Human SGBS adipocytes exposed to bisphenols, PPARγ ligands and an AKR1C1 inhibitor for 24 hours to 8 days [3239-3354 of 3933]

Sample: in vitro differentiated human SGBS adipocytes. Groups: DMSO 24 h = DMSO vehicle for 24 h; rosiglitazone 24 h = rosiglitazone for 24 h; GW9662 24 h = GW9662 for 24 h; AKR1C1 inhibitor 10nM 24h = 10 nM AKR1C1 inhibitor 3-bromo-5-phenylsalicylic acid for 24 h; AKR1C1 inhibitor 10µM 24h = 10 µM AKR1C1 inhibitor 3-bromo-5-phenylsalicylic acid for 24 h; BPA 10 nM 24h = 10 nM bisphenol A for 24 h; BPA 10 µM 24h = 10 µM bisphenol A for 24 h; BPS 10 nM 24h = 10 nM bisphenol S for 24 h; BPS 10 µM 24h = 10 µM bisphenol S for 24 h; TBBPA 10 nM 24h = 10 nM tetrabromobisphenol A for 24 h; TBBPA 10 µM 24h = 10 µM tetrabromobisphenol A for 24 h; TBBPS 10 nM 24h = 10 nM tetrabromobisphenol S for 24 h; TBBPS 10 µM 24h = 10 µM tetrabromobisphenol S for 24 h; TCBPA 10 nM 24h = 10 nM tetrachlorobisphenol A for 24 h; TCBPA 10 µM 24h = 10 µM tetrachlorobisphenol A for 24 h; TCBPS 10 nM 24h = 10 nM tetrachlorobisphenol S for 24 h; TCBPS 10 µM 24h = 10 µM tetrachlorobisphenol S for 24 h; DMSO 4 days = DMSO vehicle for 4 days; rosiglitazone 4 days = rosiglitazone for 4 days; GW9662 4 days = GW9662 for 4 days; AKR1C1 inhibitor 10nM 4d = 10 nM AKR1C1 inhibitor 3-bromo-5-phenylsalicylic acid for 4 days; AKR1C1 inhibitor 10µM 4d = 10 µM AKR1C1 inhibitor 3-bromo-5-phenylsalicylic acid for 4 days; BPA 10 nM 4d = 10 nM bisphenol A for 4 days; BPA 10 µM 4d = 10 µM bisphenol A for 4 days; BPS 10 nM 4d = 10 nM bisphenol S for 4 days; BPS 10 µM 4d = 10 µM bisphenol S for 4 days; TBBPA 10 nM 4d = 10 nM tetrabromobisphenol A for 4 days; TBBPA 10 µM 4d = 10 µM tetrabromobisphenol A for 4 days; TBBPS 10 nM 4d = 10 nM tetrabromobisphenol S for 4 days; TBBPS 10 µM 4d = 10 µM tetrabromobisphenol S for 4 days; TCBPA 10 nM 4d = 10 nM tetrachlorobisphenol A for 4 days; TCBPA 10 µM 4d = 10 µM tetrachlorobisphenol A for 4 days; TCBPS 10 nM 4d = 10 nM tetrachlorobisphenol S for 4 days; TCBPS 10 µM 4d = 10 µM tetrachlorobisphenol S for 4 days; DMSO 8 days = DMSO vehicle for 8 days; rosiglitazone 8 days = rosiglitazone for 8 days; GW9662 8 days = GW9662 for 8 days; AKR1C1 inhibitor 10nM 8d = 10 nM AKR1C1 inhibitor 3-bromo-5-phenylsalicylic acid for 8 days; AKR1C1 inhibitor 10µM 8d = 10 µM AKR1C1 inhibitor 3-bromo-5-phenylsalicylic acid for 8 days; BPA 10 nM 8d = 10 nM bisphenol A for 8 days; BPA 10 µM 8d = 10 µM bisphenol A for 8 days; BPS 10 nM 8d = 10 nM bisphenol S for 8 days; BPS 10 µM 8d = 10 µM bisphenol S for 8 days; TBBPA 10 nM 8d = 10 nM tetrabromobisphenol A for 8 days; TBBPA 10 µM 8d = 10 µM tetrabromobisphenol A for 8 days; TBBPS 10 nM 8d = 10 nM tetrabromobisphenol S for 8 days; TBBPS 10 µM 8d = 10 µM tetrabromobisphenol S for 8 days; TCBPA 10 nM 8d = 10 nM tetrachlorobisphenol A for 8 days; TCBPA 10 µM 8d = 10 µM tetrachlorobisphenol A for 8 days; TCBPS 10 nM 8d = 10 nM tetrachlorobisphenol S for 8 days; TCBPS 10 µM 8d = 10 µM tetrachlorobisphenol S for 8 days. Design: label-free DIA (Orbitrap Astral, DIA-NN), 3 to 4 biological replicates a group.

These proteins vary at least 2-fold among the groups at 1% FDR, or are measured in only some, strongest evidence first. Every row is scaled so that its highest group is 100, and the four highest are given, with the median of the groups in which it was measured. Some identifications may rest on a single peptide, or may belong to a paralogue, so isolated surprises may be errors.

Gene name,Levels
PINX1,"rosiglitazone 24 h (100), GW9662 24 h (87), DMSO 8 days (83), DMSO 24 h (82), median of 51 (54)"
APH1B,"TBBPA 10 nM 8d (100), TBBPS 10 nM 8d (98), BPA 10 µM 24h (94), TCBPS 10 nM 4d (93), median of 51 (78)"
APOD,"TBBPA 10 µM 8d (100), TCBPS 10 nM 4d (66), TCBPA 10 µM 8d (62), BPS 10 nM 8d (55), median of 51 (42)"
MATN2,"BPS 10 nM 8d (100), DMSO 4 days (90), BPA 10 µM 8d (88), TCBPA 10 nM 8d (77), median of 43 (58)"
FBN1,"TBBPA 10 µM 8d (100), TCBPA 10 µM 8d (95), TCBPA 10 µM 4d (89), TBBPA 10 µM 4d (80), median of 51 (56)"
CLTCL1,"DMSO 24 h (100), TBBPS 10 nM 4d (80), DMSO 4 days (78), BPS 10 nM 4d (74), median of 51 (55)"
TASOR2,"DMSO 4 days (100), TBBPS 10 nM 8d (90), AKR1C1 inhibitor 10nM 8d (89), AKR1C1 inhibitor 10µM 8d (85), median of 38 (57)"
MYL6,"BPS 10 nM 8d (100), BPA 10 nM 4d (86), AKR1C1 inhibitor 10nM 4d (75), BPA 10 nM 24h (71), median of 51 (48)"
TFEB,"TBBPS 10 nM 4d (100), TBBPA 10 nM 4d (99), BPS 10 nM 24h (92), BPS 10 nM 8d (88), median of 51 (72)"
NOL7,"AKR1C1 inhibitor 10µM 24h (100), AKR1C1 inhibitor 10nM 24h (83), TCBPA 10 nM 24h (61), TCBPS 10 nM 24h (60), median of 51 (42)"
TMEM259,"DMSO 24 h (100), GW9662 24 h (87), TBBPA 10 nM 8d (87), BPA 10 nM 8d (86), median of 51 (75)"
XG,"DMSO 8 days (100), BPS 10 µM 24h (95), TBBPS 10 nM 24h (92), BPA 10 µM 4d (85), median of 42 (45)"
RAP2A,"TBBPA 10 µM 8d (100), BPA 10 nM 8d (95), GW9662 4 days (95), AKR1C1 inhibitor 10nM 4d (92), median of 51 (81)"
TAFAZZIN,"rosiglitazone 24 h (100), TCBPS 10 nM 4d (91), TBBPA 10 nM 24h (87), TBBPS 10 µM 24h (80), median of 51 (69)"
ACTR1B,"DMSO 8 days (100), BPA 10 µM 24h (91), GW9662 8 days (86), TBBPS 10 µM 24h (86), median of 51 (72)"
ZNF706,"DMSO 24 h (100), TCBPA 10 µM 8d (97), TBBPA 10 µM 4d (88), rosiglitazone 4 days (88), median of 51 (64)"
PHLDA1,"TBBPA 10 µM 8d (100), TCBPA 10 µM 8d (61), TBBPA 10 µM 4d (37), AKR1C1 inhibitor 10µM 24h (37), median of 12 (27)"
LTBP1,"TBBPA 10 µM 8d (100), TCBPA 10 µM 8d (57), TCBPA 10 µM 4d (54), AKR1C1 inhibitor 10nM 24h (40), median of 44 (27)"
RAB42,"AKR1C1 inhibitor 10nM 8d (100), AKR1C1 inhibitor 10nM 4d (80), DMSO 4 days (68), TBBPS 10 nM 8d (64), median of 44 (35)"
SLC27A5,"AKR1C1 inhibitor 10nM 8d (100), TCBPA 10 µM 8d (87), DMSO 8 days (85), BPA 10 nM 8d (77), median of 47 (43)"
TMEM100,"DMSO 4 days (100), GW9662 8 days (83), BPS 10 nM 4d (82), rosiglitazone 8 days (81), median of 35 (56)"
TRAPPC3,"TBBPS 10 µM 8d (100), BPS 10 µM 4d (96), TCBPA 10 nM 4d (95), TCBPA 10 nM 8d (94), median of 51 (79)"
BACH1,"TBBPA 10 µM 8d (100), TCBPA 10 µM 8d (75), TBBPA 10 µM 4d (64), TBBPA 10 µM 24h (64), median of 51 (40)"
UBR7,"rosiglitazone 8 days (100), TBBPS 10 nM 24h (99), GW9662 8 days (98), BPA 10 nM 8d (98), median of 51 (79)"
CXXC5,"TBBPS 10 nM 8d (100), BPA 10 µM 4d (91), BPS 10 nM 4d (88), DMSO 8 days (83), median of 49 (65)"
BCL7B,"TCBPS 10 nM 24h (100), TBBPS 10 µM 24h (69), DMSO 24 h (65), BPA 10 nM 24h (61), median of 50 (33)"
NEU2,"TBBPA 10 µM 8d (100), TCBPA 10 µM 8d (92), DMSO 24 h (86), GW9662 24 h (83), median of 42 (50)"
IGF2,"TCBPS 10 nM 24h (100), TBBPA 10 µM 8d (98), AKR1C1 inhibitor 10nM 24h (98), GW9662 4 days (91), median of 51 (67)"
FAM133B,"TBBPA 10 µM 8d (100), rosiglitazone 24 h (82), DMSO 24 h (79), TCBPA 10 µM 8d (78), median of 51 (61)"
NCALD,"TBBPS 10 µM 8d (100), BPA 10 nM 24h (82), TCBPS 10 nM 8d (81), TCBPS 10 µM 8d (79), median of 51 (53)"
EPHB3,"BPA 10 nM 4d (100), TCBPA 10 µM 4d (97), BPA 10 nM 8d (95), BPS 10 nM 4d (93), median of 51 (74)"
CDC37L1,"TCBPA 10 nM 4d (100), BPA 10 nM 4d (100), BPA 10 nM 24h (82), BPA 10 µM 24h (81), median of 51 (52)"
FBXL2,"GW9662 24 h (100), BPA 10 µM 8d (70), TCBPS 10 nM 8d (67), BPA 10 µM 24h (65), median of 48 (48)"
RELB,"DMSO 24 h (100), rosiglitazone 24 h (81), GW9662 24 h (80), TCBPS 10 nM 24h (78), median of 51 (61)"
HMGN4,"TBBPA 10 µM 8d (100), TCBPA 10 µM 8d (76), GW9662 24 h (73), AKR1C1 inhibitor 10nM 24h (70), median of 51 (55)"
MT-ND3,"rosiglitazone 8 days (100), GW9662 8 days (97), TCBPA 10 nM 8d (94), rosiglitazone 4 days (93), median of 51 (68)"
CCSER2,"TBBPS 10 µM 4d (100), TCBPS 10 nM 4d (97), AKR1C1 inhibitor 10µM 4d (92), BPA 10 µM 24h (91), median of 51 (79)"
ATXN1L,"rosiglitazone 24 h (100), BPA 10 µM 24h (99), BPS 10 µM 24h (98), AKR1C1 inhibitor 10nM 24h (88), median of 51 (70)"
CCDC12,"TCBPS 10 nM 24h (100), TCBPA 10 µM 4d (88), BPS 10 µM 4d (78), TCBPS 10 µM 24h (76), median of 51 (57)"
MRGBP,"TBBPS 10 µM 4d (100), BPA 10 µM 24h (82), BPS 10 nM 4d (81), BPS 10 µM 24h (81), median of 51 (61)"
NEIL2,"TCBPA 10 µM 24h (100), AKR1C1 inhibitor 10µM 24h (95), rosiglitazone 24 h (91), TCBPS 10 nM 24h (89), median of 46 (38)"
KBTBD2,"TBBPA 10 µM 4d (100), TCBPA 10 µM 8d (100), AKR1C1 inhibitor 10nM 8d (99), TBBPS 10 nM 8d (95), median of 51 (73)"
TIMM9,"TBBPS 10 µM 8d (100), BPS 10 nM 8d (85), TBBPA 10 µM 8d (82), TBBPS 10 nM 8d (78), median of 51 (60)"
MTSS1,"rosiglitazone 24 h (100), AKR1C1 inhibitor 10nM 24h (91), TBBPS 10 nM 24h (89), rosiglitazone 4 days (88), median of 48 (57)"
HYI,"TBBPS 10 µM 8d (100), TBBPA 10 µM 24h (78), TCBPS 10 µM 8d (72), rosiglitazone 8 days (69), median of 51 (49)"
CHSY3,"DMSO 24 h (100), TCBPA 10 nM 24h (94), TCBPA 10 µM 8d (85), TCBPS 10 µM 24h (85), median of 51 (59)"
TDP1,"DMSO 24 h (100), rosiglitazone 24 h (37), TCBPS 10 µM 24h (34), TCBPS 10 nM 24h (33), median of 41 (20)"
MTX2,"rosiglitazone 8 days (100), BPA 10 µM 24h (95), TBBPS 10 µM 8d (86), BPA 10 nM 24h (83), median of 51 (69)"
NDFIP1,"TBBPA 10 µM 8d (100), BPA 10 µM 8d (94), TCBPA 10 µM 24h (87), AKR1C1 inhibitor 10µM 4d (82), median of 51 (63)"
GINM1,"TBBPA 10 µM 8d (100), rosiglitazone 24 h (62), TBBPA 10 µM 24h (56), BPS 10 nM 4d (54), median of 51 (46)"
SKAP2,"rosiglitazone 8 days (100), AKR1C1 inhibitor 10µM 24h (58), TBBPS 10 µM 8d (49), rosiglitazone 4 days (47), median of 47 (26)"
LOXL3,"TCBPA 10 µM 4d (100), TCBPA 10 µM 8d (92), TCBPA 10 nM 24h (89), TBBPA 10 µM 4d (87), median of 34 (40)"
SLC66A1,"TBBPA 10 µM 8d (100), TBBPS 10 nM 8d (71), BPA 10 nM 8d (55), BPS 10 µM 4d (54), median of 47 (44)"
ZNF593,"TBBPA 10 µM 8d (100), DMSO 24 h (83), rosiglitazone 4 days (80), TCBPA 10 µM 8d (79), median of 51 (56)"
DOLPP1,"TBBPA 10 µM 8d (100), AKR1C1 inhibitor 10µM 8d (94), AKR1C1 inhibitor 10nM 8d (91), TCBPS 10 nM 8d (90), median of 51 (71)"
DNASE1L1,"BPS 10 nM 8d (100), AKR1C1 inhibitor 10nM 24h (91), BPA 10 nM 8d (83), DMSO 8 days (82), median of 51 (63)"
ADRA2A,"TBBPS 10 nM 24h (100), BPA 10 µM 24h (76), BPA 10 nM 24h (73), TBBPA 10 nM 24h (71), median of 50 (49)"
GK2,"TCBPA 10 µM 8d (100), TBBPA 10 µM 8d (94), DMSO 24 h (79), TCBPA 10 µM 4d (77), median of 49 (50)"
BOLA1,"BPA 10 µM 24h (100), TBBPA 10 nM 24h (96), BPA 10 nM 24h (95), TCBPS 10 µM 24h (77), median of 27 (52)"
MEDAG,"TCBPA 10 µM 8d (100), BPS 10 nM 8d (98), BPA 10 nM 8d (96), AKR1C1 inhibitor 10nM 8d (95), median of 50 (60)"
IPP,"AKR1C1 inhibitor 10nM 8d (100), TCBPA 10 nM 8d (98), TCBPS 10 µM 8d (93), TCBPA 10 µM 8d (92), median of 50 (67)"
LPIN2,"TBBPA 10 µM 8d (100), BPA 10 µM 8d (92), BPS 10 nM 8d (88), BPA 10 nM 8d (81), median of 51 (65)"
NFYC,"BPA 10 nM 4d (100), TBBPA 10 µM 4d (98), TBBPA 10 nM 4d (92), AKR1C1 inhibitor 10µM 4d (87), median of 51 (60)"
SYNGR1,"BPA 10 µM 8d (100), BPS 10 µM 8d (99), BPS 10 µM 4d (93), TCBPA 10 nM 8d (93), median of 51 (75)"
TMEM141,"rosiglitazone 8 days (100), rosiglitazone 4 days (66), AKR1C1 inhibitor 10µM 8d (61), GW9662 24 h (60), median of 51 (42)"
RHOD,"TCBPS 10 µM 8d (100), AKR1C1 inhibitor 10nM 8d (93), GW9662 8 days (91), BPS 10 nM 8d (90), median of 51 (68)"
UTP23,"DMSO 24 h (100), TCBPS 10 nM 24h (76), AKR1C1 inhibitor 10µM 24h (75), AKR1C1 inhibitor 10nM 24h (75), median of 51 (43)"
SYNJ2BP,"DMSO 4 days (100), TCBPA 10 nM 4d (96), TBBPA 10 nM 4d (93), BPA 10 µM 4d (81), median of 51 (56)"
MSRB2,"BPA 10 nM 24h (100), TBBPS 10 nM 24h (91), BPS 10 nM 4d (90), BPA 10 µM 24h (87), median of 51 (68)"
P4HTM,"BPS 10 nM 24h (100), BPA 10 nM 24h (94), TCBPA 10 nM 4d (91), GW9662 4 days (89), median of 51 (70)"
PRR4,"TCBPA 10 nM 4d (100), TCBPA 10 µM 4d (80), BPS 10 nM 4d (38)"
TAF8,"BPA 10 nM 24h (100), rosiglitazone 8 days (84), TCBPS 10 µM 24h (82), BPA 10 nM 8d (75), median of 48 (38)"
TXNDC15,"GW9662 4 days (100), TCBPA 10 nM 4d (95), AKR1C1 inhibitor 10µM 4d (87), BPA 10 µM 4d (87), median of 51 (62)"
DDX10,"AKR1C1 inhibitor 10nM 24h (100), AKR1C1 inhibitor 10µM 24h (93), TBBPA 10 nM 24h (84), rosiglitazone 24 h (83), median of 51 (62)"
CBLL1,"AKR1C1 inhibitor 10nM 24h (100), GW9662 24 h (97), AKR1C1 inhibitor 10µM 24h (95), DMSO 24 h (94), median of 51 (56)"
CCT6B,"TBBPS 10 µM 8d (100), TCBPS 10 µM 4d (94), TCBPS 10 µM 8d (88), TBBPS 10 µM 4d (87), median of 51 (68)"
STAP2,"TCBPS 10 µM 8d (100), BPS 10 µM 4d (93), TCBPS 10 nM 4d (87), TBBPS 10 nM 4d (85), median of 48 (63)"
PNMA1,"DMSO 4 days (100), BPA 10 nM 4d (62), TCBPA 10 nM 24h (57), TCBPS 10 µM 8d (49), median of 25 (38)"
TRIM59,"DMSO 24 h (100), TBBPA 10 nM 24h (96), BPA 10 nM 24h (89), BPS 10 µM 24h (84), median of 44 (47)"
RNFT1,"rosiglitazone 24 h (100), GW9662 24 h (84), TBBPA 10 µM 24h (82), TCBPS 10 µM 24h (80), median of 51 (60)"
OAS3,"TCBPA 10 µM 8d (100), TBBPA 10 µM 8d (98), rosiglitazone 4 days (96), DMSO 4 days (87), median of 51 (61)"
RLBP1,"DMSO 24 h (100), TBBPA 10 nM 24h (95), GW9662 8 days (91), BPS 10 nM 24h (86), median of 37 (43)"
EIF1AD,"TCBPS 10 µM 4d (100), TBBPS 10 µM 8d (97), DMSO 4 days (96), BPS 10 µM 4d (96), median of 51 (72)"
ATXN1,"TBBPA 10 µM 8d (100), TCBPA 10 µM 8d (93), TBBPA 10 µM 4d (90), TCBPA 10 µM 4d (86), median of 51 (57)"
HTD2,"TBBPS 10 µM 8d (100), TCBPS 10 µM 8d (91), AKR1C1 inhibitor 10nM 8d (84), TBBPA 10 µM 4d (83), median of 51 (57)"
NDUFB1,"BPA 10 µM 4d (100), TBBPS 10 µM 8d (97), TCBPA 10 nM 4d (96), BPS 10 µM 4d (94), median of 51 (76)"
TMEM123,"TBBPA 10 µM 8d (100), TBBPA 10 µM 4d (87), BPS 10 nM 8d (83), TCBPA 10 nM 8d (82), median of 51 (63)"
PIH1D1,"TBBPS 10 µM 24h (100), TBBPS 10 µM 8d (95), TCBPS 10 µM 4d (88), BPS 10 nM 4d (87), median of 51 (62)"
EEIG1,"TCBPA 10 µM 8d (100), TBBPA 10 µM 4d (81), TCBPA 10 µM 4d (80), TBBPA 10 µM 24h (73), median of 51 (52)"
GNG7,"BPA 10 nM 24h (100), BPA 10 µM 24h (60), TBBPA 10 nM 24h (23), TCBPA 10 µM 24h (21), median of 5 (23)"
MT2A,"TBBPA 10 µM 8d (100), DMSO 24 h (83), AKR1C1 inhibitor 10nM 8d (82), TBBPS 10 nM 24h (81), median of 51 (53)"
ACVR1,"BPA 10 nM 8d (100), TCBPA 10 µM 8d (84), TBBPA 10 µM 24h (84), BPA 10 µM 24h (81), median of 51 (73)"
NTN4,"TBBPA 10 µM 8d (100), TCBPA 10 nM 24h (58), TBBPS 10 nM 24h (51), GW9662 8 days (49), median of 50 (31)"
CMTM4,"BPS 10 nM 4d (100), TBBPA 10 nM 4d (96), GW9662 8 days (93), BPA 10 µM 4d (88), median of 51 (64)"
IMMP1L,"TBBPA 10 µM 8d (100), TCBPA 10 µM 8d (99), TCBPA 10 nM 24h (88), BPA 10 nM 8d (87), median of 50 (60)"
IRF2BP2,"GW9662 24 h (100), DMSO 8 days (94), BPA 10 µM 8d (92), TCBPA 10 µM 4d (90), median of 51 (76)"
OAF,"TCBPS 10 µM 8d (100), TBBPA 10 µM 8d (90), rosiglitazone 24 h (89), rosiglitazone 8 days (86), median of 51 (64)"
PIGL,"rosiglitazone 8 days (100), TBBPA 10 µM 8d (88), GW9662 24 h (75), TCBPS 10 µM 8d (70), median of 51 (52)"
JUN,"TBBPA 10 µM 8d (100), TCBPA 10 µM 8d (91), TBBPS 10 nM 8d (77), DMSO 8 days (77), median of 51 (55)"
CAMKMT,"TCBPA 10 nM 8d (100), BPA 10 nM 8d (88), AKR1C1 inhibitor 10nM 8d (75), TCBPA 10 nM 4d (74), median of 51 (50)"
SYPL2,"rosiglitazone 8 days (100), DMSO 8 days (85), GW9662 8 days (73), BPS 10 nM 24h (71), median of 51 (50)"
PRPF18,"rosiglitazone 24 h (100), DMSO 8 days (76), rosiglitazone 8 days (76), GW9662 24 h (73), median of 51 (47)"
SPHK1,"TBBPA 10 µM 8d (100), DMSO 24 h (85), TCBPA 10 µM 8d (83), TCBPA 10 µM 4d (73), median of 46 (41)"
GALNT11,"TBBPA 10 µM 24h (100), BPA 10 µM 4d (97), AKR1C1 inhibitor 10nM 4d (95), TCBPA 10 µM 24h (94), median of 51 (78)"
NPTXR,"TCBPA 10 µM 8d (100), TCBPA 10 nM 24h (84), TBBPS 10 µM 8d (84), TCBPA 10 µM 4d (81), median of 49 (62)"
SH3RF1,"TBBPA 10 µM 8d (100), TBBPS 10 nM 24h (59), BPS 10 µM 24h (58), BPA 10 nM 24h (57), median of 51 (39)"
RAB11A,"DMSO 8 days (100), rosiglitazone 24 h (90), rosiglitazone 4 days (84), rosiglitazone 8 days (82), median of 51 (50)"
C16orf89,"BPA 10 µM 4d (100), TBBPS 10 nM 8d (95), TBBPA 10 nM 8d (95), TBBPS 10 nM 24h (92), median of 37 (60)"
MAPKAPK5,"BPS 10 nM 8d (100), TBBPS 10 nM 8d (100), TBBPA 10 µM 8d (94), DMSO 8 days (94), median of 27 (74)"
TCEA3,"TCBPA 10 µM 4d (100), TCBPA 10 µM 8d (100), BPS 10 µM 8d (95), BPA 10 µM 4d (87), median of 51 (64)"
DOCK4,"BPS 10 µM 24h (100), BPS 10 µM 8d (83), TCBPS 10 µM 8d (83), TBBPS 10 µM 8d (80), median of 49 (57)"
POLD3,"rosiglitazone 24 h (100), TBBPS 10 µM 4d (94), rosiglitazone 8 days (90), rosiglitazone 4 days (82), median of 51 (53)"
SMIM8,"BPA 10 nM 24h (100), BPS 10 µM 4d (98), TCBPS 10 nM 24h (94), AKR1C1 inhibitor 10µM 24h (90), median of 50 (67)"
PLEKHJ1,"DMSO 24 h (100), BPA 10 nM 24h (97), TBBPS 10 µM 24h (93), TCBPA 10 µM 24h (82), median of 51 (56)"
GLRX,"TBBPS 10 µM 8d (100), TCBPS 10 µM 4d (100), TBBPA 10 nM 8d (96), BPA 10 µM 24h (92), median of 51 (72)"
CHN1,"BPS 10 µM 8d (100), TCBPS 10 nM 4d (94), TCBPA 10 nM 8d (92), TBBPS 10 nM 8d (90), median of 51 (73)"